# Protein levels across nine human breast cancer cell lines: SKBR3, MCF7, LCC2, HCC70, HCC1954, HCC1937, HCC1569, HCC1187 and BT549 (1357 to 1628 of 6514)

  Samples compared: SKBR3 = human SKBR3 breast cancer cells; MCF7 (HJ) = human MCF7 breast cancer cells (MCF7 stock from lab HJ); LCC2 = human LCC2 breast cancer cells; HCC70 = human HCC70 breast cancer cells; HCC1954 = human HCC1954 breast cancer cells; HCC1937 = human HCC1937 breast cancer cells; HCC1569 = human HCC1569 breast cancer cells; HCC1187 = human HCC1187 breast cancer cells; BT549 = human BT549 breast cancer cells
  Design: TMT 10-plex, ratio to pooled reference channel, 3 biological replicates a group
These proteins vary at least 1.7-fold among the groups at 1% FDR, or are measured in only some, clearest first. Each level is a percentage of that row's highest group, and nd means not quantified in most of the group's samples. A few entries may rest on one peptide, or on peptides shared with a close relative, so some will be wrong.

gene,accession,SKBR3,MCF7 (HJ),LCC2,HCC70,HCC1954,HCC1937,HCC1569,HCC1187,BT549
PON2,Q15165,100,29,52,43,43,29,69,44,57
IDH2,P48735,93,100,73,99,42,47,53,68,35
NIT1,Q86X76,100,40,52,66,60,72,27,45,50
GRHL2,Q6ISB3,54,100,84,78,86,60,49,86,31
GSTT1,ENSG00000184674,38,100,90,32,45,26,27,25,50
CORO2A,Q92828,100,53,40,61,58,74,36,33,33
GPRIN1,Q7Z2K8,31,60,58,65,44,63,53,76,100
MYO6,Q9UM54,56,97,68,100,72,57,59,43,34
QDPR,P09417,33,38,43,64,100,96,77,90,66
PIK3R1,P27986,33,73,49,59,48,43,57,40,100
GABARAP,O95166,44,46,46,40,39,42,52,26,100
ALDH6A1,Q02252,76,100,90,73,40,50,41,70,34
SYT12,Q8IV01,47,20,58,42,52,36,43,100,50
AP3M2,P53677,22,43,40,26,100,45,99,29,49
DNAJC15,Q9Y5T4,29,100,86,53,65,42,46,25,60
CLMN,Q96JQ2,58,44,46,85,49,48,100,47,29
ASAP1,Q9ULH1,50,45,34,55,41,70,100,56,92
YBX2,Q9Y2T7,31,97,83,100,34,27,66,29,26
ABCA3,Q99758,37,49,81,26,30,30,28,31,100
WNK4,Q96J92,17,18,18,23,21,26,100,26,64
TTPA,P49638,100,28,28,14,33,22,31,21,46
ZC3H8,Q8N5P1,47,42,70,30,100,53,44,41,27
S100A13,Q99584,75,100,93,75,58,47,69,35,36
AMER1,Q5JTC6,25,19,25,19,27,37,33,100,28
SOX13,Q9UN79,100,46,44,42,53,53,47,30,35
ELOVL5,Q9NYP7,25,32,37,58,70,53,53,42,100
GPX7,Q96SL4,27,19,23,23,26,36,45,100,45
IFIT5,Q13325,33,35,71,54,51,52,67,94,100
DUSP4,Q13115,100,45,44,22,67,32,26,25,68
HSPA4L,O95757,100,46,90,33,51,59,50,55,59
PRKX,P51817,20,51,46,100,35,28,68,44,27
NADSYN1,Q6IA69,48,100,61,48,44,56,38,41,31
AIF1L,Q9BQI0,46,96,71,50,62,52,100,79,34
PCK2,Q16822,58,100,86,90,48,68,36,41,37
FAM98C,Q17RN3,50,100,80,92,43,53,44,31,41
RNF19A,Q9NV58,25,25,28,26,36,25,27,31,100
CCNYL1,Q8N7R7,25,32,26,100,53,85,35,41,31
SYNM,O15061,23,25,19,27,26,30,100,25,60
LDLR,P01130,35,33,33,38,56,43,45,33,100
BMP7,P18075,100,83,33,22,15,23,22,17,20
TMCO3,Q6UWJ1,100,39,28,81,46,52,35,43,50
DENND2D,Q9H6A0,100,82,79,83,31,49,38,23,25
HSPBAP1,Q96EW2,18,25,28,62,34,32,100,41,46
JARID2,Q92833,29,100,31,27,42,25,23,33,24
PXDN,Q92626,84,45,32,45,61,61,28,28,100
AK4,P27144,32,45,64,100,66,60,31,57,48
STK39,Q9UEW8,31,76,53,100,98,83,54,40,38
DDHD2,O94830,44,39,42,33,42,51,81,100,77
GSDMD,P57764,50,27,34,42,32,100,44,74,42
ARID5B,Q14865,38,46,29,44,38,30,100,24,45
TMPRSS2,O15393,19,23,24,100,14,21,13,44,10
RHOB,P62745,100,39,87,26,32,26,25,29,30
EFNB1,P98172,25,28,25,41,36,47,43,100,67
KATNAL1,Q9BW62,29,23,41,39,46,34,36,34,100
CHN2,P52757,39,24,24,27,26,29,100,33,25
RAB3D,O95716,90,73,100,72,72,60,30,24,36
AP1M2,Q9Y6Q5,75,100,82,93,66,73,53,45,33
CDKN2AIP,Q9NXV6,79,33,50,56,60,70,100,64,70
ADCY3,O60266,26,39,45,100,36,56,67,31,45
MECOM,Q03112,63,59,24,100,52,39,25,24,30
ARFGEF2,Q9Y6D5,100,51,45,49,46,42,87,33,47
HSP90B1,P14625,45,35,36,38,34,43,100,43,59
SMOX,Q9NWM0,23,16,19,34,48,87,60,30,100
TCF25,Q9BQ70,31,100,67,48,47,49,62,40,50
ACO1,P21399,33,63,29,100,53,55,89,47,71
CSAD,Q9Y600,44,48,100,27,29,25,34,31,27
ZYX,Q15942,60,42,32,70,100,57,65,58,60
PHF21A,Q96BD5,44,44,50,45,28,32,62,100,50
NECTIN3,Q9NQS3,16,23,13,18,15,18,20,23,100
OXR1,Q8N573,28,66,63,63,100,51,53,42,42
L3HYPDH,Q96EM0,32,33,32,28,24,36,34,35,100
LGALS8,O00214,100,45,82,49,81,87,33,36,52
MLLT3,P42568,33,51,30,100,20,25,31,28,20
DDB2,Q92466,25,100,70,56,38,41,41,31,29
ITPK1,Q13572,54,52,100,37,46,59,28,44,30
AMACR,Q9UHK6,67,39,30,100,36,68,45,35,32
TCF7L1,Q9HCS4,34,23,24,18,25,20,62,100,20
REPS2,Q8NFH8,51,79,55,100,90,45,98,47,28
RBM47,A0AV96,80,67,61,70,100,71,69,37,30
GNA12,Q03113,70,49,31,44,40,50,55,100,75
TMEM59,Q9BXS4,24,23,24,33,28,25,32,26,100
FAM118B,Q9BPY3,51,25,31,40,40,54,68,100,74
CYCS,P99999,100,42,45,36,36,35,35,37,57
ABCD1,P33897,100,29,41,57,36,32,62,32,39
CGREF1,Q99674,100,31,43,26,20,19,48,27,35
BAIAP2,Q9UQB8,70,51,63,55,66,100,47,73,30
RAD18,Q9NS91,51,42,69,36,89,100,47,40,76
CPPED1,Q9BRF8,100,65,60,93,95,50,63,29,33
EPN3,Q9H201,84,84,100,66,68,40,35,37,24
TGFB2,P61812,29,30,21,37,100,34,32,43,30
C1GALT1,Q9NS00,73,32,28,78,53,52,71,100,99
DHRS1,Q96LJ7,100,71,46,72,70,63,37,35,32
F2RL1,P55085,21,15,26,38,100,38,25,21,77
COL4A1,P02462,13,10,12,10,13,57,21,17,100
ENAH,Q8N8S7,53,34,36,58,61,61,58,100,46
ESD,P10768,41,49,100,36,28,31,36,44,49
LEPROTL1,O95214,21,31,27,20,23,29,27,37,100
TNFRSF10A,O00220,30,35,77,27,100,99,51,43,96
FHL3,Q13643,32,29,36,100,50,54,78,91,46
VWA5A,O00534,24,23,20,100,49,41,33,71,28
KCNN4,O15554,99,32,29,100,92,65,39,27,34
MSMO1,Q15800,24,32,24,100,37,41,98,58,71
LPCAT1,Q8NF37,100,73,37,43,98,36,43,33,46
STK17B,O94768,32,30,31,100,54,56,34,27,46
FDFT1,P37268,30,36,34,34,43,45,100,98,97
SQLE,Q14534,42,38,40,50,39,41,100,32,54
STAMBPL1,Q96FJ0,30,27,36,45,56,68,35,39,100
ZSCAN18,Q8TBC5,18,24,26,28,21,100,26,75,55
DPP4,P27487,22,22,19,100,23,41,31,31,92
ELOVL6,Q9H5J4,66,44,46,33,51,42,60,20,100
MAPK13,O15264,28,30,100,74,54,53,29,32,27
S100A11,P31949,48,63,43,100,66,39,34,54,50
GSTK1,Q9Y2Q3,100,49,35,98,62,72,64,65,39
FLNA,P21333,34,83,53,72,95,55,63,62,100
ITGA1,P56199,34,18,20,100,26,32,26,27,18
WARS1,P23381,29,43,42,47,38,100,37,39,54
UQCC2,Q9BRT2,100,36,53,33,29,37,40,35,56
VRK2,Q86Y07,52,51,53,100,81,62,51,61,34
COL18A1,P39060,42,100,47,56,39,50,43,29,86
RASAL2,Q9UJF2,45,35,41,83,76,100,47,66,95
GGT7,Q9UJ14,27,23,29,40,25,31,100,26,37
AUTS2,Q8WXX7,27,23,26,96,42,29,69,100,36
SCP2,P22307,61,44,35,100,36,46,45,66,45
TMEM40,Q8WWA1,55,25,32,31,73,100,30,42,33
FHOD1,Q9Y613,51,36,60,90,100,63,33,36,40
GPT2,Q8TD30,70,36,42,54,63,100,39,86,52
CREB5,Q02930,18,19,18,32,35,58,34,100,75
PPIF,P30405,93,56,43,36,39,38,50,100,60
MB,P02144,100,58,57,51,47,35,20,22,22
PLGRKT,Q9HBL7,37,27,34,62,100,45,34,37,42
PTEN,P60484,58,100,68,29,55,26,30,61,24
CCNE1,P24864,31,20,21,20,33,27,100,42,37
IGFBP5,P24593,47,36,100,26,52,27,25,28,24
LIMA1,Q9UHB6,77,46,45,61,88,100,32,48,42
ACSS3,Q9H6R3,100,78,92,28,28,28,23,26,26
C2CD2,Q9Y426,100,39,26,59,35,46,52,68,50
CYB5R2,Q6BCY4,56,22,22,56,26,39,100,25,35
MGAT2,Q10469,33,72,56,74,57,77,45,72,100
SUCLG2,Q96I99,100,73,59,62,57,70,87,44,35
CTSL,P07711,27,33,24,30,36,35,26,29,100
CDH3,P22223,30,35,30,73,100,76,43,39,82
HERC4,Q5GLZ8,39,36,36,45,44,52,33,47,100
BSPRY,Q5W0U4,85,100,69,66,62,59,37,46,26
CIB1,Q99828,57,57,59,100,53,62,34,33,40
NFIB,O00712,56,36,40,88,79,43,100,71,50
RAB31,Q13636,99,65,35,55,41,45,36,35,100
ARMCX2,ENSG00000268151,25,100,26,30,24,27,58,31,84
PAM,P19021,24,29,25,52,32,30,100,33,78
PTPN6,P29350,67,100,61,97,54,55,49,64,27
HLA-DRA,P01903,12,16,13,100,29,28,16,36,17
APBB1,O00213,26,17,22,17,17,31,82,38,100
S100A8,P05109,59,21,23,67,100,43,38,36,23
FUCA1,P04066,50,100,60,60,46,36,40,36,28
ME1,P48163,88,70,76,60,90,100,35,65,45
PTGR1,Q14914,37,74,32,80,100,75,42,46,60
RASSF8,Q8NHQ8,25,47,24,44,36,57,52,31,100
CALR,P27797,39,45,37,78,45,63,100,88,81
RHOV,Q96L33,100,26,40,99,40,31,22,36,22
MTRR,Q9UBK8,74,29,37,85,48,72,100,34,66
RAP1GAP,P47736,100,54,90,55,56,50,53,30,28
CALCOCO1,Q9P1Z2,24,55,33,41,35,71,34,73,100
KITLG,P21583,100,30,35,24,40,49,14,15,17
AFAP1,Q8N556,37,41,39,33,77,77,57,50,100
ANTXR2,P58335,21,24,21,36,36,26,39,28,100
ANK3,Q12955,74,87,75,68,52,49,100,65,35
PCBP3,P57721,18,55,17,71,18,21,100,16,65
VCL,P18206,71,36,40,53,70,58,46,100,91
P4HA2,O15460,33,43,50,54,42,61,87,39,100
LAD1,O00515,74,54,68,100,99,78,66,87,34
NDST1,P52848,100,37,43,41,37,32,40,58,46
GPD1,P21695,100,26,23,21,20,32,22,32,15
PLCB4,Q15147,100,52,78,31,34,42,82,54,36
GSN,P06396,79,100,34,97,60,66,42,96,43
LRRC58,Q96CX6,100,88,87,29,83,24,91,50,32
ARHGEF16,Q5VV41,94,92,72,100,58,59,36,62,31
SULT1A1,P50225,100,27,47,51,27,44,23,34,22
TBC1D30,Q9Y2I9,100,73,89,50,44,46,31,28,30
ZNF711,Q9Y462,21,19,35,20,18,18,33,100,18
CST3,P01034,17,36,26,24,21,22,100,20,36
TTC28,Q96AY4,32,42,31,32,28,47,72,68,100
DNAJB6,O75190,31,40,33,48,41,35,100,30,44
EEIG1,Q5T9C2,32,100,30,45,36,34,34,28,22
TSPAN15,O95858,48,62,37,100,48,38,19,22,19
RPRD1B,Q9NQG5,70,47,48,42,35,54,100,41,36
CASP4,P49662,36,26,26,68,62,88,39,100,68
SPECC1,Q5M775,65,49,35,48,63,58,36,68,100
GPHN,Q9NQX3,100,67,94,35,66,39,61,55,53
CDH1,P12830,31,66,60,73,100,73,52,50,34
DAPK2,Q9UIK4,16,18,24,39,28,22,23,100,17
MCF2L,O15068,36,60,33,32,30,58,47,100,30
PARP10,Q53GL7,33,31,42,86,39,75,55,100,64
PDIA6,Q15084,40,37,35,46,39,44,100,48,47
MAP4K4,O95819,29,55,37,71,71,100,98,98,75
DSTN,P60981,100,47,38,44,36,39,72,51,46
GPX4,P36969,53,75,48,46,49,33,100,58,41
TCP11L1,Q9NUJ3,100,32,35,30,45,31,71,38,41
LASP1,Q14847,45,52,36,70,96,100,57,49,51
BAG2,O95816,27,34,40,38,56,97,78,65,100
CORO1C,Q9ULV4,36,56,55,60,80,90,97,70,100
POGLUT1,Q8NBL1,35,56,51,65,32,100,78,49,80
SELENOH,Q8IZQ5,38,73,50,58,47,30,100,48,39
IPO5,O00410,63,36,45,39,57,100,51,76,89
SAMD4A,Q9UPU9,29,24,27,25,49,42,28,35,100
TNS3,Q68CZ2,56,32,32,63,85,62,57,30,100
ABCC3,O15438,50,44,47,74,30,100,31,32,48
PTPN14,Q15678,54,30,32,41,45,48,55,100,67
PGR,P06401,21,100,31,29,20,23,22,22,24
CDKN1B,P46527,40,100,84,41,30,34,77,68,48
MICALL2,Q8IY33,98,100,42,97,71,75,39,82,38
UBE2H,P62256,100,35,36,56,69,53,63,48,74
MOCS3,O95396,100,55,47,30,38,40,41,32,37
PTK2,Q05397,34,52,50,55,50,91,100,73,76
PTPRF,P10586,47,51,42,88,43,40,58,100,36
MPP7,Q5T2T1,80,83,75,100,65,59,53,44,35
TSPAN13,O95857,100,97,48,81,51,49,21,41,35
SARAF,Q96BY9,39,56,52,27,38,37,49,77,100
NTHL1,P78549,46,60,100,52,37,31,42,28,31
CTSD,P07339,76,100,53,46,40,41,35,37,33
CGNL1,Q0VF96,100,39,36,27,31,40,33,69,39
DHCR24,Q15392,90,38,36,100,41,47,42,59,48
RAB13,P51153,83,56,78,100,60,41,96,35,55
CACHD1,Q5VU97,20,38,37,100,27,71,52,69,95
CDK18,Q07002,24,34,58,29,33,51,100,34,26
TGFBR1,P36897,100,33,36,31,46,41,33,35,53
PPIB,P23284,44,37,36,40,39,39,100,41,59
PBXIP1,Q96AQ6,32,52,33,74,37,41,98,56,100
NMI,Q13287,29,32,44,82,45,100,56,49,74
PHLDA1,Q8WV24,20,30,20,33,61,44,30,27,100
GPR180,Q86V85,55,32,44,52,65,98,56,60,100
DTX4,Q9Y2E6,75,33,39,65,82,100,50,80,31
GPRC5A,Q8NFJ5,30,72,33,81,69,52,34,33,100
NEO1,Q92859,55,60,59,29,56,28,100,81,30
PPID,Q08752,71,69,83,51,85,100,68,75,35
FAM185A,Q8N0U4,100,61,52,50,52,28,45,66,35
GGACT,Q9BVM4,32,33,34,25,34,29,28,36,100
WBP2,Q969T9,95,95,88,100,65,39,36,64,45
PRKCZ,Q05513,65,100,62,73,65,64,54,30,29
MYH9,P35579,69,41,36,83,67,75,70,73,100
SAMD12,Q8N8I0,68,55,48,100,84,64,26,40,30
OAT,P04181,76,36,52,54,89,100,55,43,45
GHDC,Q8N2G8,100,32,28,45,53,50,39,32,50
ARL4C,P56559,23,34,28,59,55,53,22,25,100
CYP4F11,Q9HBI6,26,74,64,54,52,100,24,30,18
AMIGO2,Q86SJ2,40,78,26,31,37,42,22,30,100
PIGV,Q9NUD9,34,55,52,100,31,40,26,25,32
E2F2,Q14209,15,29,37,100,25,33,21,34,26
GPRC5C,Q9NQ84,27,100,54,88,88,45,36,24,38
PUSL1,Q8N0Z8,100,66,51,48,55,56,28,43,38
MEX3A,A1L020,24,26,30,28,27,26,43,100,35
SLIT3,O75094,29,22,22,26,25,31,27,100,89
MDFIC,Q9P1T7,34,16,11,55,43,29,37,28,100
CEACAM6,P40199,11,32,9,9,100,17,12,9,9
APMAP,Q9HDC9,56,61,52,51,35,44,100,40,70
CFDP1,Q9UEE9,35,100,89,99,83,70,58,59,48
TAGLN2,P37802,51,40,35,100,63,53,51,51,40
DTWD2,Q8NBA8,37,100,95,50,40,30,36,27,43
STIM1,Q13586,62,37,39,69,89,72,100,45,47
GPCPD1,Q9NPB8,95,30,33,39,100,42,50,41,37
NCOA2,Q15596,33,37,36,64,43,46,100,61,45
THEM4,Q5T1C6,64,51,55,62,71,31,100,30,42
SLC39A13,Q96H72,79,30,20,44,35,29,37,31,100
HMGB2,P26583,36,100,66,62,53,55,85,58,45
CAMK2G,Q13555,100,36,39,57,49,43,38,58,40
TUBA4A,P68366,67,28,32,100,83,66,32,32,42
TLR2,O60603,18,27,18,30,25,32,62,100,28
SEPTIN10,Q9P0V9,33,39,37,70,58,80,100,72,71
SCARB2,Q14108,38,40,45,47,42,37,78,34,100
MAPRE2,Q15555,24,32,29,100,60,40,75,94,71
PEX1,O43933,100,44,54,59,53,42,36,49,37
LRRC8C,Q8TDW0,27,26,37,100,33,48,69,38,44
DLGAP5,Q15398,36,62,70,76,74,96,44,65,100
TRIM37,O94972,26,100,87,33,35,32,24,30,32